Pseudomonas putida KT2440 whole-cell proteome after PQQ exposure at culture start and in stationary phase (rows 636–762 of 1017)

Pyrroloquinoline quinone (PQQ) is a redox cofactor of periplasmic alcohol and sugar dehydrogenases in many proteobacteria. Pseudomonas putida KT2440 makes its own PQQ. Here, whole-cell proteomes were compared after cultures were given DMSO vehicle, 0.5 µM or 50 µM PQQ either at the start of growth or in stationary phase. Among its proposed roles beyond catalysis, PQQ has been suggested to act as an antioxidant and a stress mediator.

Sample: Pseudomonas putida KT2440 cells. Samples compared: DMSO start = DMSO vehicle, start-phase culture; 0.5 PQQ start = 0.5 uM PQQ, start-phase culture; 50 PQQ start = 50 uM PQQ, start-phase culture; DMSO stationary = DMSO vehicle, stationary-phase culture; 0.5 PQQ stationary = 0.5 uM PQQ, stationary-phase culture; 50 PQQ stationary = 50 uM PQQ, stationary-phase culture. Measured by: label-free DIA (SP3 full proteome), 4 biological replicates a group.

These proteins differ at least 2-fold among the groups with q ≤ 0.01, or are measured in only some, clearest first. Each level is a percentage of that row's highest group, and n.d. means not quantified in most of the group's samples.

| Gene | Protein id | Name | DMSO start | 0.5 PQQ start | 50 PQQ start | DMSO stationary | 0.5 PQQ stationary | 50 PQQ stationary |
| --- | --- | --- | --- | --- | --- | --- | --- | --- |
| PP_3136 | Q88I65 | Serine acetyltransferase | 55 | 40 | 59 | 100 | 100 | 100 |
| PP_2772 | Q88J77 | Monooxygenase | 71 | 86 | 100 | 50 | 38 | 47 |
| kdsC | Q88P96 | 3-deoxy-D-manno-octulosonate 8-phosphate phosphatase KdsC | 86 | 65 | 41 | 98 | 100 | 100 |
| pcaI | Q88FX5 | 3-oxoadipate CoA-transferase | 100 | 83 | 88 | 48 | 50 | 50 |
| PP_2653 | Q88JJ6 | Transcriptional regulator, Cro/CI family | 56 | 66 | 100 | 44 | 35 | 39 |
| yliI | Q88KU1 | Aldose sugar dehydrogenase | 71 | 54 | 49 | 97 | 100 | 96 |
| ppgL | Q88LB4 | L-alpha-hydroxyglutaric acid gamma-lactonase | 60 | 53 | 39 | 85 | 100 | 94 |
| PP_0053 | Q88RS6 | Sulfide:quinone oxidoreductase | 96 | 100 | 61 | 47 | 48 | 49 |
| pdxH | Q88NS5 | Pyridoxine/pyridoxamine 5'-phosphate oxidase | 96 | 76 | 49 | 98 | 96 | 100 |
| PP_3128 | Q88I73 | Exopolysaccharide biosynthesis/transport protein | 42 | 55 | 39 | 86 | 89 | 100 |
| PP_3901 | Q88G25 | DUF1654 domain-containing protein | 100 | 75 | 34 | 40 | 43 | 41 |
| PP_0108 | Q88RM1 | Transmembrane protein | 97 | 81 | 100 | 46 | 42 | 43 |
| mcpP | Q88IY8 | Methyl-accepting chemotaxis protein McpP | 51 | 48 | 59 | 100 | 99 | 87 |
| PP_0136 | Q88RJ3 | Inhibitor of vertebrate lysozyme | 32 | 100 | 55 | n.d. | n.d. | n.d. |
| PP_5096 | Q88CT4 | Factor involved in shape determination | 36 | 100 | 61 | 32 | 27 | 23 |
| pvdN | Q88F84 | Pyoverdine biosynthesis related protein | 100 | 60 | 46 | 98 | 98 | 97 |
| sodA | Q88PA4 | Superoxide dismutase | 50 | 30 | 59 | 100 | 88 | 80 |
| phnW | Q88KT0 | 2-aminoethylphosphonate--pyruvate transaminase | 70 | 82 | 100 | 54 | 50 | 48 |
| PP_0413 | Q88QS5 | Polyamine ABC transporter, permease protein | 80 | 57 | 42 | 80 | 100 | 96 |
| PP_2688 | Q88JG1 | Circularly permuted type 2 ATP-grasp protein | 100 | 64 | 34 | 82 | 86 | 79 |
| fsr-I | Q88PZ7 | Fosmidomycin efflux system | 66 | 65 | 100 | 30 | 25 | 27 |
| bluB | Q88MA0 | 5,6-dimethylbenzimidazole synthase | 58 | 79 | 100 | n.d. | 29 | 28 |
| wbpL | Q88LX3 | Glycosyl transferase WbpL | 51 | 76 | 100 | 39 | 35 | 35 |
| PP_5360 | Q88C23 | DUF1826 domain-containing protein | 36 | 44 | 100 | n.d. | n.d. | n.d. |
| msrC | Q88LQ2 | Free methionine-(R)-sulfoxide reductase | 93 | 68 | 45 | 95 | 100 | 96 |
| moeA | Q88L14 | Molybdopterin molybdenumtransferase | 83 | 60 | 41 | 93 | 96 | 100 |
| PP_2419 | Q88K72 | Heparan-alpha-glucosaminide N-acetyltransferase catalytic domain-containing protein | 53 | 80 | 100 | 38 | 30 | 35 |
| PP_2049 | Q88L86 | Alcohol dehydrogenase, iron-containing | 43 | 52 | 51 | 100 | 87 | 98 |
| dsbA | Q88RK2 | Thiol:disulfide interchange protein | 69 | 46 | 39 | 96 | 88 | 100 |
| PP_1146 | Q88NQ9 | Lipoprotein | 47 | 55 | 67 | 100 | 99 | 94 |
| PP_0122 | Q88RK7 | DUF2782 domain-containing protein | 81 | 70 | 47 | 100 | 95 | 86 |
| sohB | Q88G04 | Inner membrane peptidase | 69 | 73 | 100 | 49 | 48 | 48 |
| PP_0309 | Q88R25 | 4-vinyl reductase 4VR domain-containing protein | 90 | 69 | 31 | 100 | 91 | 86 |
| PP_5008 | Q88D20 | Poly granule-associated protein | 70 | 43 | 57 | 100 | 87 | 91 |
| spuE | Q88CK0 | Spermidine/putrescine ABC transporter-periplasmic subunit | 70 | 49 | 50 | 100 | 99 | 100 |
| cobP | Q88M96 | Bifunctional adenosylcobalamin biosynthesis protein | 43 | 100 | 23 | 52 | 55 | 46 |
| PP_0576 | Q88QB8 | Lipoprotein | 62 | 50 | 47 | 91 | 100 | 88 |
| opdH | Q88MZ9 | Tricarboxylate-specific outer membrane porin | 56 | 49 | 47 | 76 | 90 | 100 |
| ndk | Q88PK1 | Nucleoside diphosphate kinase | 83 | 57 | 39 | 92 | 100 | 96 |
| PP_0994 | Q88P59 | RNA polymerase sigma factor | 68 | 40 | 80 | 100 | 89 | 91 |
| PP_0797 | Q88PQ1 | DUF2383 domain-containing protein | 59 | 55 | 35 | 48 | 81 | 100 |
| pvdY | Q88F54 | Hydroxyproline acetylase | 100 | 86 | 68 | 47 | 48 | 48 |
| flgA | Q88EQ9 | Flagella basal body P-ring formation protein FlgA | 100 | 65 | 53 | 33 | 39 | 34 |
| yhfA | Q88QR3 | OsmC family protein | 100 | 54 | 41 | 92 | 82 | 83 |
| pvdJ | Q88F78 | Non-ribosomal peptide synthetase (Subunit of ferribactin synthase) | 60 | 100 | 86 | 49 | n.d. | 31 |
| PP_3230 | Q88HX3 | Phosphoribosyl transferase domain protein | 100 | 77 | 42 | 53 | 57 | 54 |
| PP_0664 | Q88Q34 | Homoserine dehydrogenase | 52 | 100 | 92 | 35 | 31 | n.d. |
| pchP | Q88CQ0 | Phosphoethanolamine/phosphocholine phosphatase | 69 | 50 | 47 | 95 | 94 | 100 |
| hemO | Q88P48 | Heme oxygenase | 58 | 74 | 100 | 31 | 30 | 28 |
| PP_5595 | A0A140FWE3 | Uncharacterized protein | 58 | 50 | 29 | 69 | 100 | 97 |
| PP_4607 | Q88E61 | Transmembrane sensor | 77 | 99 | 100 | 28 | n.d. | n.d. |
| PP_1927 | Q88LK4 | Arsenical resistance protein ArsH | 96 | 100 | 50 | 45 | 48 | 48 |
| PP_3367 | Q88HJ0 | Serine aminopeptidase S33 domain-containing protein | 68 | 39 | 47 | 100 | 98 | 89 |
| PP_1946 | Q88LI6 | Oxidoreductase, short chain dehydrogenase/reductase family | 81 | 65 | 50 | 92 | 100 | 98 |
| hutF | Q88CZ3 | Probable formiminoglutamate deiminase | 53 | 56 | 40 | 86 | 95 | 100 |
| eda | Q88P29 | 2-dehydro-3-deoxy-phosphogluconate aldolase | 100 | 94 | 42 | 87 | 79 | 86 |
| queD | Q88KE9 | 6-carboxy-5,6,7,8-tetrahydropterin synthase | 72 | 37 | 51 | 100 | 90 | 88 |
| PP_4063 | Q88FM6 | Long-chain-fatty-acid-CoA ligase | 100 | 46 | 48 | 65 | 68 | 69 |
| actP-I | Q88M32 | Acetate permease | 100 | 88 | 58 | 43 | 45 | 43 |
| PP_5487 | A0A140FW41 | Uncharacterized protein | 44 | 69 | 100 | n.d. | n.d. | n.d. |
| plpB | Q88CL5 | NLPA lipoprotein | 91 | 60 | 40 | 100 | 90 | 88 |
| PP_4100 | Q88FJ5 | Transcriptional regulator, Cro/CI family | 34 | 61 | 100 | 76 | 62 | 63 |
| PP_1841 | Q88LT6 | Cytochrome c family protein | 61 | 49 | 43 | 93 | 93 | 100 |
| PP_0802 | Q88PP6 | Chemotaxis protein | 55 | 47 | 60 | 99 | 100 | 94 |
| fdoG | A0A140FVZ1 | Formate dehydrogenase-O major subunit | 47 | 74 | 76 | 98 | 100 | 97 |
| sad-I | Q88K05 | NAD+-dependent succinate semialdehyde dehydrogenase | 84 | 63 | 42 | 100 | 97 | 100 |
| PP_0694 | Q88Q04 | Chromosome partitioning protein | 78 | 100 | 100 | 47 | 49 | 46 |
| mltB | Q88DM0 | Membrane-bound lytic murein transglycosylase B | 39 | 78 | 99 | 100 | 87 | 77 |
| flgL | Q88ES3 | Flagellar hook-associated protein FlgL | 42 | 34 | 50 | 53 | 92 | 100 |
| PP_4950 | Q88D77 | Metalloprotease TldD/E C-terminal domain-containing protein | 65 | 79 | 100 | 53 | 50 | 49 |
| PP_3709 | Q88GL2 | Uncharacterized protein | 79 | 91 | 100 | 48 | 48 | 42 |
| PP_2323 | Q88KG7 | N-acetyltransferase domain-containing protein | 100 | 100 | 19 | 40 | 70 | 67 |
| PP_0288 | Q88R46 | Oxalate/formate antiporter | 95 | 100 | 63 | 35 | 41 | 39 |
| PP_3550 | Q88H15 | Transcriptional regulator EmrR | 100 | 74 | 40 | 83 | 86 | 87 |
| PP_5211 | Q88CH0 | Gamma-glutamylcyclotransferase | 100 | 86 | 83 | n.d. | n.d. | 30 |
| lip | Q88DH1 | Lipase | 49 | 36 | 67 | 100 | 94 | 100 |
| paaH | Q88HS1 | 3-hydroxyadipyl-CoA dehydrogenase | 100 | n.d. | n.d. | 29 | n.d. | 17 |
| capB | Q88NV5 | Cold shock protein CapB | 83 | 68 | 100 | 50 | 47 | 44 |
| PP_3638 | Q88GT0 | Acyl-CoA dehydrogenase | 60 | 83 | 100 | 55 | 52 | 49 |
| PP_3307 | Q88HP6 | Termination factor Rho | 69 | 100 | 31 | 34 | 22 | n.d. |
| algR | Q88RE6 | Positive alginate biosynthesis regulatory protein | 59 | 37 | 63 | 100 | 97 | 96 |
| PP_0299 | Q88R35 | Uncharacterized protein | 65 | 44 | 42 | 94 | 100 | 82 |
| gnuK | Q88HE4 | Gluconokinase | 50 | 57 | 100 | 52 | 45 | 39 |
| argC2 | P59308 | N-acetyl-gamma-glutamyl-phosphate reductase 2 | 52 | 62 | 100 | 46 | 40 | 40 |
| PP_0747 | Q88PV1 | Hypoxanthine-guanine phosphoribosyltransferase | 86 | 83 | 49 | 100 | 94 | 89 |
| PP_4564 | Q88EA2 | Lipoprotein | 100 | 75 | 40 | 53 | 56 | 72 |
| PP_2907 | Q88IU2 | DNA-binding response regulator | 100 | 50 | 61 | 52 | 50 | 52 |
| Nuh | Q88K32 | Ribonucleoside hydrolase | 77 | 53 | 43 | 100 | 99 | 99 |
| PP_5645 | A0A140FWJ7 | Uncharacterized protein | 68 | 85 | 100 | 52 | 48 | 48 |
| phoP | Q88NM1 | Two component system DNA-binding transcriptional dual regulator | 100 | 59 | 62 | 50 | 49 | 51 |
| PP_0922 | Q88PC8 | ACP phosphodiesterase | 28 | n.d. | 100 | 58 | 63 | 70 |
| mrdB | Q88DL9 | Peptidoglycan glycosyltransferase MrdB | 72 | 100 | 75 | 47 | 51 | 54 |
| PP_3157 | Q88I44 | histidinol-phosphatase | 100 | 82 | 40 | 88 | 91 | 91 |
| PP_0670 | Q88Q28 | Transporter, bile acid/Na+ symporter family | 53 | 100 | 47 | 33 | 36 | 35 |
| PP_5561 | A0A140FWB4 | Type VI secretion system-associated protein TagF | 59 | 63 | 100 | n.d. | 37 | 35 |
| fleS | Q88ET1 | histidine kinase | 55 | 32 | 48 | 83 | 100 | 96 |
| PP_1886 | Q88LP3 | Imidazoleglycerol-phosphate synthase | 75 | 80 | 100 | 46 | 41 | 40 |
| proC | Q88GE6 | Pyrroline-5-carboxylate reductase | 65 | 76 | 100 | 56 | 47 | 47 |
| PP_3266 | Q88HT7 | DUF72 domain-containing protein | 61 | 100 | 87 | 38 | 66 | 74 |
| PP_3726 | Q88GJ6 | Enoyl-CoA hydratase/isomerase family protein | 64 | 60 | 100 | 42 | 47 | 41 |
| PP_0175 | Q88RF5 | Transcriptional regulator | 100 | 55 | 40 | 71 | 67 | 64 |
| PP_3930 | Q88FZ6 | Glycine zipper domain-containing protein | 51 | 72 | 100 | 39 | 65 | 61 |
| PP_3020 | Q88IH9 | Serine/threonine protein phosphatase | 60 | 62 | 46 | 93 | 96 | 100 |
| PP_5112 | Q88CR8 | Processin peptidase | 96 | 81 | 48 | 97 | 100 | 99 |
| PP_4821 | Q88DK4 | Putative Fis-like DNA-binding protein | 44 | 100 | 88 | 32 | 37 | 35 |
| PP_3155 | Q88I46 | Outer membrane ferric siderophore receptor | 100 | 87 | 56 | 48 | 51 | 57 |
| PP_3734 | Q88GI8 | ABC transporter, permease protein | 55 | 45 | 60 | 100 | 98 | 98 |
| PP_3924 | Q88G02 | SCP2 domain-containing protein | 79 | 53 | 41 | 81 | 96 | 100 |
| PP_1447 | Q88MX1 | DUF2132 domain-containing protein | 59 | 35 | 69 | 100 | 88 | 86 |
| PP_5160 | Q88CM0 | DUF2059 domain-containing protein | 67 | 54 | 37 | 100 | 97 | 82 |
| pilQ | Q88CV0 | Type 4 pili biogenesis protein | 38 | 90 | 100 | n.d. | n.d. | n.d. |
| PP_4969 | Q88D58 | DUF1090 domain-containing protein | 85 | 71 | 44 | 100 | 94 | 86 |
| bglX | Q88N13 | Periplasmic beta-D-glucoside glucohydrolase | 100 | 75 | 47 | 88 | 85 | 84 |
| orn | Q88DC5 | Oligoribonuclease | 84 | 51 | 48 | 93 | 95 | 100 |
| PP_5205 | Q88CH6 | EVE domain-containing protein | 76 | 48 | 51 | 92 | 100 | 90 |
| clsB | Q88HT9 | Cardiolipin synthase B | 63 | 100 | 96 | 40 | 75 | 76 |
| PP_2668 | Q88JI1 | ABC efflux transporter, ATP-binding protein | 49 | 50 | 65 | 100 | 47 | 42 |
| PP_0676 | Q88Q22 | Transcription elongation factor | 87 | 69 | 49 | 100 | 100 | 92 |
| flgJ | Q88ES1 | Peptidoglycan hydrolase FlgJ | 54 | 41 | 54 | 79 | 100 | 98 |
| PP_3904 | Q88G22 | Transcriptional regulator | 94 | 100 | 27 | 42 | 53 | 54 |
| PP_2912 | Q88IT7 | non-specific serine/threonine protein kinase | 73 | 78 | 100 | 55 | 50 | 50 |
| PP_3258 | Q88HU5 | Acetylglucosaminylphosphatidylinositol deacetylase | 52 | 100 | 60 | 31 | 60 | 62 |
| PP_3169 | Q88I32 | Hydrolase | 44 | 60 | 100 | 40 | 54 | 36 |
| PP_1276 | Q88ND6 | Uncharacterized protein | 100 | 75 | 34 | 93 | 83 | 70 |
| PP_1834 | Q88LU3 | Uncharacterized protein | 57 | 100 | 93 | 38 | 39 | 34 |
| yigI | Q88FB8 | Thioesterase domain-containing protein | 86 | 64 | 43 | 87 | 100 | 96 |
| PP_0215 | Q88RB8 | Response regulator | 49 | 54 | 72 | 100 | 98 | 95 |